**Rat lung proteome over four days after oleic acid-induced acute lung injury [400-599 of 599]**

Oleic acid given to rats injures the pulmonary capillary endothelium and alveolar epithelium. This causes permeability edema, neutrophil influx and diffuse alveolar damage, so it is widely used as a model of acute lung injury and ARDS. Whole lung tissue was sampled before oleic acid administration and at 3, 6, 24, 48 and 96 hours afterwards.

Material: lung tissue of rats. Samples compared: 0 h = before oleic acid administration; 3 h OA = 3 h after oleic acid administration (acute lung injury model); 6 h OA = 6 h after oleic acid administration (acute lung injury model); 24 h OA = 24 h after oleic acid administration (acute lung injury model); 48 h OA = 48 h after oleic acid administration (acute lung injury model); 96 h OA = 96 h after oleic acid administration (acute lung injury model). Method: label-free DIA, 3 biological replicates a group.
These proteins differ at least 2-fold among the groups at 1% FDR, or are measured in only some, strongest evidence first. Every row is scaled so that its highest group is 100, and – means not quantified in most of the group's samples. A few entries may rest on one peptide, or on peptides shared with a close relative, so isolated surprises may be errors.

| gene | protein name | 0 h | 3 h OA | 6 h OA | 24 h OA | 48 h OA | 96 h OA |
| --- | --- | --- | --- | --- | --- | --- | --- |
| Ccn3 | CCN family member 3 | 40 | 69 | 100 | 46 | 52 | 53 |
| Lyz1 | Lysozyme C-1 | 42 | 61 | 54 | 75 | 100 | 87 |
| Rpl32 | Large ribosomal subunit protein eL32 | 47 | 47 | 43 | 65 | 100 | 64 |
| Gfpt2 | Glutamine--fructose-6-phosphate aminotransferase [isomerizing] 2 | 30 | 55 | 74 | 63 | 100 | 33 |
| Malt1 | MALT1 paracaspase | 42 | 46 | 63 | 73 | 100 | 46 |
| Zyx | Zyxin | 100 | 75 | 80 | 67 | 39 | 56 |
| Smc2 | Structural maintenance of chromosomes protein | 37 | 47 | 43 | 45 | 100 | 43 |
| Dlgap5 | DLG associated protein 5 | 32 | – | 34 | 65 | 100 | 40 |
| Sdf2l1 | Stromal cell-derived factor 2-like 1 | 41 | 47 | 46 | 69 | 100 | 60 |
| Nxpe4 | NXPE family member 4 | 51 | 50 | 54 | 76 | 100 | 67 |
| Cp | Ceruloplasmin | 32 | 100 | 88 | 50 | 50 | 42 |
| Ncf1 | Neutrophil cytosolic factor 1 | 43 | 98 | 83 | 63 | 100 | 60 |
| Clec10a | C-type lectin domain family 10 member A | 32 | 49 | 69 | 58 | 100 | 50 |
| Creld2 | Protein disulfide isomerase Creld2 | 47 | 49 | 48 | 65 | 100 | 54 |
| St3gal4 | CMP-N-acetylneuraminate-beta-galactosamide-alpha-2,3-sialyltransferase 4 | 43 | 50 | 66 | 79 | 100 | 48 |
| C5ar1 | C5a anaphylatoxin chemotactic receptor 1 | 38 | 100 | 69 | 50 | 58 | 49 |
| Csf1 | Macrophage colony-stimulating factor 1 | 44 | 100 | 86 | 63 | 55 | 44 |
| C9h2orf88 | Small membrane A-kinase anchor protein | 89 | 75 | 100 | 76 | 42 | 66 |
| Cyp4f3 | Cytochrome P450 4F3 | 35 | 100 | 74 | 61 | 69 | 46 |
| Parp8 | Poly [ADP-ribose] polymerase | 92 | 41 | 60 | 99 | 100 | 80 |
| Pycr2 | Pyrroline-5-carboxylate reductase 2 | 57 | 49 | 51 | 65 | 100 | 63 |
| Rnf181 | E3 ubiquitin-protein ligase RNF181 | 46 | 46 | 51 | 75 | 100 | 55 |
| Ppp1r14a | Protein phosphatase 1 regulatory subunit 14A | 100 | 84 | 73 | 64 | 41 | 59 |
| Nr1d1 | Nuclear receptor subfamily 1 group D member 1 | 100 | 37 | 34 | 82 | – | – |
| Pola2 | DNA polymerase alpha subunit B | 35 | 40 | 35 | 55 | 100 | 37 |
| Rbm47 | RNA-binding protein 47 | 47 | 53 | 58 | 66 | 100 | 60 |
| Kif15 | Kinesin-like protein KIF15 | 34 | 38 | 40 | 51 | 100 | 35 |
| Elf3 | ETS-related transcription factor Elf-3 | – | 100 | 89 | 64 | 99 | 37 |
| Rplp2 | Large ribosomal subunit protein P2 | 53 | 47 | 63 | 76 | 100 | 59 |
| Gfpt1 | Glutamine--fructose-6-phosphate aminotransferase [isomerizing] 1 | 50 | 53 | 54 | 70 | 100 | 58 |
| Slbp | Stem-loop binding protein | 63 | 42 | 53 | 91 | 100 | 61 |
| Cldn5 | Claudin-5 | 92 | 100 | 72 | 64 | 46 | 68 |
| Tlr2 | Toll-like receptor 2 | 44 | 100 | 84 | 57 | 85 | 47 |
| Col4a2 | Collagen type IV alpha 2 chain | 100 | 45 | 69 | 75 | 79 | 94 |
| Timp3 | Metalloproteinase inhibitor 3 | 49 | 81 | 100 | 50 | 43 | 54 |
| Ddb2 | DNA damage-binding protein 2 | 71 | 51 | 41 | 86 | 100 | 80 |
| Abhd2 | Abhydrolase domain containing 2, acylglycerol lipase | 40 | 64 | 69 | 60 | 100 | 39 |
| Rest | RE1-silencing transcription factor | 98 | 90 | 35 | 75 | 100 | 80 |
| Igsf6 | Immunoglobulin superfamily member 6 | 34 | 100 | 75 | 54 | 73 | 50 |
| Rgs14 | Regulator of G-protein signaling 14 | 46 | 100 | 85 | 59 | 57 | 48 |
| Vwa5a | von Willebrand factor A domain-containing protein 5A | 46 | 45 | 51 | 62 | 100 | 64 |
| Slc11a1 | Natural resistance-associated macrophage protein 1 | 33 | 57 | 55 | 61 | 100 | 69 |
| Atp1b1 | Sodium/potassium-transporting ATPase subunit beta-1 | 35 | 45 | 51 | 58 | 100 | 49 |
| Mcm2 | DNA replication licensing factor MCM2 | 38 | 43 | 38 | 56 | 100 | 46 |
| Bmp1 | Metalloendopeptidase | 32 | 64 | 64 | 65 | 100 | 45 |
| Tmed3 | Transmembrane emp24 domain-containing protein 3 | 48 | 45 | 49 | 62 | 100 | 62 |
| Rps23 | Small ribosomal subunit protein uS12 | 49 | 53 | 53 | 66 | 100 | 54 |
| Fxyd3 | FXYD domain-containing ion transport regulator 3 | 38 | 48 | 63 | 93 | 100 | 62 |
| Ddhd1 | DDHD domain containing 1 | 43 | 59 | 66 | 84 | 100 | 54 |
| Mcm3 | DNA replication licensing factor MCM3 | 36 | 48 | 41 | 49 | 100 | 44 |
| Mctp1 | Multiple C2 and transmembrane domain-containing protein 1 | 57 | 100 | 87 | 67 | 36 | 75 |
| Dclk2 | Serine/threonine-protein kinase DCLK2 | 92 | 100 | 65 | 74 | 44 | 75 |
| Scube2 | Signal peptide, CUB domain and EGF like domain containing 2 | 100 | 75 | 68 | 72 | 42 | 74 |
| Vill | Villin-like | 44 | 49 | 35 | 65 | 100 | 68 |
| Plpp3 | Phospholipid phosphatase 3 | 100 | 98 | 74 | 78 | 47 | 90 |
| Clec11a | C-type lectin domain family 11 member A | 44 | 100 | 77 | 53 | 42 | 46 |
| Nfix | Nuclear factor 1 | 100 | 67 | 64 | 70 | 48 | 69 |
| Hgf | Hepatocyte growth factor | 59 | 88 | 100 | 54 | 48 | 49 |
| Osmr | Oncostatin-M-specific receptor subunit beta | 49 | 76 | 100 | 66 | 70 | 47 |
| Mcm7 | DNA replication licensing factor MCM7 | 37 | 43 | 40 | 53 | 100 | 47 |
| Nsdhl | Sterol-4-alpha-carboxylate 3-dehydrogenase, decarboxylating | 52 | 47 | 61 | 74 | 100 | 59 |
| Slc7a7 | Y+L amino acid transporter 1 | 36 | 41 | 43 | 75 | 100 | 57 |
| Ltv1 | Protein LTV1 homolog | 51 | 90 | 64 | 95 | 100 | 37 |
| Ccn2 | CCN family member 2 | 40 | 100 | 100 | 43 | 51 | 58 |
| Fcgr3 | Low affinity immunoglobulin gamma Fc region receptor III | 36 | 69 | 61 | 58 | 100 | 69 |
| Ripor2 | Rho family-interacting cell polarization regulator 2 | 34 | 47 | 57 | 86 | 100 | 70 |
| Slc43a1 | Solute carrier family 43 member 1 | 36 | 100 | 83 | 44 | 36 | 44 |
| Npm3 | Nucleophosmin/nucleoplasmin, 3 | 45 | 44 | 44 | 62 | 100 | 47 |
| Fabp5 | Fatty acid-binding protein 5 | 48 | 44 | 69 | 73 | 100 | 99 |
| Btf3 | Transcription factor BTF3 | 45 | 37 | 53 | 68 | 100 | 49 |
| Mmrn1 | Multimerin 1 | 75 | 100 | 81 | 80 | 42 | 57 |
| Ercc6l | ERCC excision repair 6 like, spindle assembly checkpoint helicase | 40 | 71 | 38 | 51 | 100 | 51 |
| Abcb11 | Bile salt export pump | 73 | 100 | 94 | 53 | 34 | 97 |
| Chst12 | Carbohydrate sulfotransferase | 54 | 100 | 80 | 55 | 48 | 52 |
| Znf740 | Zinc finger protein 740 | 100 | 96 | 66 | 47 | 41 | 51 |
| SLC16A2 | Monocarboxylate transporter 8 | 100 | 90 | 67 | 64 | 41 | 96 |
| Cd200r1 | Cell surface glycoprotein CD200 receptor 1 | 37 | 100 | 85 | 71 | 62 | 52 |
| Prrg3 | Proline rich and Gla domain 3 | 78 | 36 | 71 | 100 | 96 | 86 |
| Nkx2-1 | Homeobox protein Nkx-2.1 | 86 | 47 | 74 | 94 | 100 | 78 |
| Ncaph | Condensin complex subunit 2 | 39 | 46 | 41 | 48 | 100 | 50 |
| Ccr2 | C-C chemokine receptor type 2 | – | 100 | 52 | 35 | – | 43 |
| Fgg | Fibrinogen gamma chain | 55 | 47 | 42 | 69 | 100 | 52 |
| Sgpl1 | Sphingosine-1-phosphate lyase 1 | 40 | 47 | 47 | 56 | 100 | 53 |
| Htatip2 | Protein HTATIP2 | 50 | 66 | 60 | 66 | 100 | 65 |
| Htra1 | Serine protease HTRA1 | 43 | 39 | 44 | 61 | 100 | 44 |
| Mtmr7 | phosphatidylinositol-3-phosphatase | 78 | 93 | 100 | 63 | 40 | 63 |
| Slc37a2 | Glucose-6-phosphate exchanger SLC37A2 | 38 | 53 | 42 | 55 | 100 | 65 |
| C4 | Complement C4 | 40 | 100 | 87 | 64 | 84 | 59 |
| Tyms | Thymidylate synthase | 45 | 35 | 38 | 55 | 100 | 39 |
| Ndnf | Protein NDNF | 67 | 43 | 37 | 71 | 100 | 68 |
| Osbpl8 | Oxysterol-binding protein | 45 | 49 | 58 | 67 | 100 | 58 |
| Ctsa | Carboxypeptidase | 46 | 57 | 57 | 59 | 100 | 67 |
| Creg1 | Cellular repressor of E1A-stimulated genes 1 | 38 | 52 | 38 | 51 | 100 | 46 |
| Mrpl14 | Large ribosomal subunit protein uL14m | 43 | 55 | 39 | 62 | 100 | 45 |
| Mybbp1a | Myb-binding protein 1A | 47 | 50 | 58 | 77 | 100 | 55 |
| Tsr1 | Pre-rRNA-processing protein TSR1 homolog | 49 | 50 | 57 | 78 | 100 | 57 |
| Wdhd1 | WD repeat and HMG-box DNA binding protein 1 | 40 | 51 | 50 | 57 | 100 | 43 |
| Tgfbr3 | Transforming growth factor beta receptor type 3 | 69 | 86 | 100 | 58 | 45 | 67 |
| Klf6 | Krueppel-like factor 6 | 52 | 100 | 63 | 51 | 40 | 50 |
| Dhcr24 | Delta(24)-sterol reductase | 57 | 80 | 70 | 96 | 100 | 45 |
| Pola1 | DNA polymerase alpha catalytic subunit | 39 | 39 | 40 | 57 | 100 | 51 |
| Tpcn1 | Two pore calcium channel protein 1 | 100 | 95 | 91 | 74 | 48 | 91 |
| F9 | Coagulation factor IX | 42 | 100 | 96 | 58 | 58 | 40 |
| Rpl4-ps1 | Ribosomal protein L4, pseudogene 1 | 42 | 74 | 63 | 66 | 100 | 58 |
| Mcm4 | DNA replication licensing factor MCM4 | 38 | 47 | 41 | 52 | 100 | 45 |
| Rgs18 | Regulator of G-protein signaling 18 | 59 | 100 | 63 | 58 | 60 | 49 |
| Eef1b2 | Elongation factor 1-beta | 44 | 54 | 54 | 66 | 100 | 58 |
| Dnase2 | Deoxyribonuclease-2-alpha | 47 | 48 | 50 | 60 | 100 | 66 |
| Hsd11b2 | 11-beta-hydroxysteroid dehydrogenase type 2 | 100 | 79 | 74 | 77 | 42 | 75 |
| Rrs1 | Ribosome biogenesis regulatory protein homolog | 40 | 47 | 59 | 86 | 100 | 67 |
| Cd163 | CD163 molecule | 45 | 65 | 71 | 57 | 100 | 54 |
| Tmem263 | Transmembrane protein 263 | 82 | 43 | 63 | 94 | 100 | 85 |
| Sftpd | Pulmonary surfactant-associated protein D | 44 | 43 | 54 | 77 | 100 | 49 |
| Armcx2 | Armadillo repeat containing, X-linked 2 | 100 | 77 | 47 | 78 | 77 | 98 |
| Sftpb | Pulmonary surfactant-associated protein B | 55 | 47 | 49 | 94 | 100 | 55 |
| Dusp9 | Dual specificity protein phosphatase | 39 | 60 | 45 | 58 | 100 | 69 |
| Fgl2 | Fibrinogen-like 2 | 52 | 100 | 93 | 65 | 52 | 49 |
| Olr1 | Oxidized low-density lipoprotein receptor 1 | 45 | 89 | 100 | 46 | 55 | 52 |
| Tmem59 | Transmembrane protein 59 | 86 | 59 | 48 | 100 | 96 | 76 |
| Hgh1 | Protein HGH1 homolog | 49 | 60 | 100 | 93 | 86 | 48 |
| Nek6 | Serine/threonine-protein kinase Nek6 | 48 | 51 | 66 | 87 | 100 | 54 |
| Pole4 | DNA polymerase epsilon 4, accessory subunit | 67 | 39 | 41 | 57 | 100 | 44 |
| Pdcd11 | Programmed cell death 11 | 39 | 59 | 65 | 80 | 100 | 65 |
| Tmc8 | Transmembrane channel-like protein | 65 | 100 | 80 | 61 | 42 | 57 |
| Rnaset2 | Ribonuclease T2 | 44 | 72 | 57 | 64 | 100 | 59 |
| Phf10 | PHD finger protein 10 | 93 | 45 | 100 | 75 | 84 | 91 |
| Rab5if | RAB5 interacting factor | 80 | 100 | 75 | 56 | 49 | 79 |
| Nnat | Neuronatin | 73 | 48 | 53 | 61 | 100 | 71 |
| Cbfb | Core-binding factor subunit beta | 55 | 50 | 67 | 79 | 100 | 59 |
| Slc6a6 | Sodium- and chloride-dependent taurine transporter | 59 | 39 | 46 | 79 | 100 | 64 |
| Ahsa2 | Activator of HSP90 ATPase homolog 2 | 67 | 42 | 59 | 59 | 100 | 53 |
| Mest | Mesoderm-specific transcript homolog protein | 100 | 83 | 87 | 81 | 42 | 97 |
| Lamp3 | Lysosome-associated membrane glycoprotein 3 | 50 | 48 | 66 | 94 | 100 | 64 |
| Dgkg | Diacylglycerol kinase gamma | 72 | 100 | 54 | 63 | 43 | 57 |
| Thbs2 | Thrombospondin 2 | 44 | 41 | 55 | 61 | 100 | 46 |
| Fn3k | protein-ribulosamine 3-kinase | 97 | 90 | 100 | 72 | 44 | 73 |
| Slc7a8 | Large neutral amino acids transporter small subunit 2 | 44 | 44 | 55 | 74 | 100 | 68 |
| Csf2rb | Colony stimulating factor 2 receptor subunit beta | – | 93 | 100 | 63 | 55 | 42 |
| Abcb1 | ATP-dependent translocase ABCB1 | 66 | 100 | 99 | 48 | 45 | 98 |
| Smyd2 | N-lysine methyltransferase SMYD2 | 44 | 40 | 44 | 70 | 100 | 53 |
| Csnk1g2 | Casein kinase I isoform gamma-2 | 65 | 100 | 81 | 67 | 48 | 71 |
| Cebpz | CCAAT/enhancer binding protein zeta | 43 | 53 | 64 | 74 | 100 | 51 |
| Ifrd1 | Interferon-related developmental regulator 1 | 49 | 89 | 100 | 62 | 59 | 50 |
| Myzap | Myocardial zonula adherens protein | 70 | 100 | 69 | 66 | 42 | 72 |
| Nfya | Nuclear transcription factor Y subunit alpha | 100 | 49 | 77 | 95 | 62 | 96 |
| Mto1 | Protein MTO1 homolog, mitochondrial | 47 | 64 | 100 | 53 | 72 | 53 |
| Ggt5 | Glutathione hydrolase 5 proenzyme | 64 | 100 | 89 | 61 | 42 | 68 |
| Lox | Protein-lysine 6-oxidase | 46 | 53 | 100 | 53 | 53 | 49 |
| Nol10 | Nucleolar protein 10 | 47 | 63 | 67 | 86 | 100 | 60 |
| Siglec10 | Sialic acid binding Ig-like lectin 10 | 53 | 100 | 75 | 54 | 43 | 65 |
| Bysl | Bystin | 48 | 51 | 58 | 73 | 100 | 51 |
| Rpl21 | Large ribosomal subunit protein eL21 | 45 | 53 | 56 | 63 | 100 | 62 |
| Myo5a | Unconventional myosin-Va | 42 | 46 | 50 | 57 | 100 | 61 |
| Lgals3bp | Galectin-3-binding protein | 50 | 51 | 47 | 69 | 100 | 75 |
| Mcm5 | DNA replication licensing factor MCM5 | 42 | 48 | 46 | 55 | 100 | 49 |
| Itgae | Integrin subunit alpha E | 42 | – | – | 77 | 46 | 100 |
| Rnase4 | Ribonuclease 4 | 89 | 100 | 86 | 61 | 54 | 43 |
| Mafg | Transcription factor MafG | 71 | 100 | 93 | 53 | 47 | 60 |
| Jmjd6 | Bifunctional arginine demethylase and lysyl-hydroxylase JMJD6 | 49 | 46 | 69 | 85 | 100 | 55 |
| Prim1 | DNA primase | 50 | 48 | 55 | 56 | 100 | 45 |
| Nop2 | NOP2 nucleolar protein | 46 | 55 | 70 | 92 | 100 | 52 |
| Fam171a2 | Family with sequence similarity 171, member A2 | 100 | 66 | 84 | 78 | 50 | 85 |
| Plek | Pleckstrin | 57 | 100 | 75 | 65 | 49 | 57 |
| Map4 | Microtubule-associated protein 4 | 100 | 64 | 70 | 64 | 50 | 64 |
| Znf865 | Zinc finger protein 865 | 71 | 100 | 84 | 54 | 48 | 64 |
| Kif21b | Kinesin-like protein KIF21B | 61 | 100 | 79 | 91 | 69 | 49 |
| Zfr2 | Zinc finger RNA binding protein 2 | 94 | 80 | 65 | 78 | 45 | 100 |
| Ttgn1 | Trans-Golgi network integral membrane protein TGN38 | 44 | 51 | 59 | 63 | 100 | 54 |
| Mrpl35 | Large ribosomal subunit protein bL35m | 44 | 62 | 49 | 70 | 100 | 66 |
| Rrbp1 | Ribosome binding protein 1 | 47 | 57 | 56 | 58 | 100 | 71 |
| Rsl1d1 | Large ribosomal subunit protein uL1 | 49 | 69 | 69 | 85 | 100 | 66 |
| Myo1f | Myosin IF | 47 | 100 | 82 | 64 | 84 | 60 |
| Rasgrp4 | RAS guanyl-releasing protein 4 | 57 | 100 | 72 | 54 | 50 | 53 |
| Atp2a3 | Sarcoplasmic/endoplasmic reticulum calcium ATPase 3 | 94 | 100 | 89 | 72 | 50 | 72 |
| Hexd | beta-N-acetylhexosaminidase | 100 | 49 | 62 | 73 | 45 | 66 |
| Slfn13 | Schlafen family member 13 | 50 | 54 | 61 | 64 | 100 | 62 |
| Aldh18a1 | Delta-1-pyrroline-5-carboxylate synthase | 49 | 45 | 49 | 59 | 100 | 56 |
| Golm1 | Golgi membrane protein 1 | 65 | 48 | 52 | 71 | 100 | 69 |
| Cav2 | Caveolin-2 | 100 | 89 | 84 | 78 | 48 | 93 |
| Alox5 | Polyunsaturated fatty acid 5-lipoxygenase | 58 | 100 | 81 | 54 | 48 | 63 |
| Cxcr4 | C-X-C chemokine receptor type 4 | 100 | 74 | 52 | 66 | 47 | 86 |
| Aif1 | Allograft inflammatory factor 1 | 46 | 48 | 56 | 54 | 100 | 66 |
| Eln | Elastin | 47 | 70 | 58 | 55 | 80 | 100 |
| Plcb2 | 1-phosphatidylinositol 4,5-bisphosphate phosphodiesterase beta-2 | 50 | 87 | 100 | 59 | 68 | 81 |
| Dpp6 | A-type potassium channel modulatory protein DPP6 | 100 | 73 | 81 | 65 | 54 | 46 |
| Acat2 | Acetyl-CoA acetyltransferase, cytosolic | 50 | 51 | 50 | 61 | 100 | 59 |
| Nepro | Nucleolus and neural progenitor protein | 48 | 49 | 63 | 70 | 100 | 49 |
| Pvr | PVR cell adhesion molecule | 47 | 47 | 62 | 59 | 100 | 57 |
| Pfkfb3 | 6-phosphofructo-2-kinase/fructose-2,6-bisphosphatase 3 | 51 | 100 | 76 | 65 | 57 | 48 |
| Anxa3 | Annexin A3 | 88 | 48 | 98 | 100 | 84 | 90 |
| Fgb | Fibrinogen beta chain | 51 | 46 | 50 | 68 | 100 | 50 |
| Enpp2 | Autotaxin | 49 | 86 | 63 | 89 | 100 | 55 |
| Rasa4 | RAS p21 protein activator 4 | 48 | 61 | 69 | 72 | 100 | 72 |
| Rpl21l1 | Large ribosomal subunit protein eL21 | 49 | 56 | 58 | 71 | 100 | 69 |
| Wfdc2 | WAP four-disulfide core domain protein 2 | 58 | 58 | 48 | 73 | 100 | 62 |
| Fzd7 | Frizzled class receptor 7 | 94 | 100 | 68 | 75 | 50 | 80 |
| Sox17 | SRY-box transcription factor 17 | 96 | 89 | 100 | 74 | 49 | 76 |
| Slc27a2 | Long-chain fatty acid transport protein 2 | 74 | 95 | 91 | 93 | 48 | 100 |
| Per1 | Period circadian protein homolog 1 | 50 | 100 | 91 | 72 | 82 | 81 |
| Ttyh2 | Protein tweety homolog | 49 | 67 | 67 | 83 | 100 | 70 |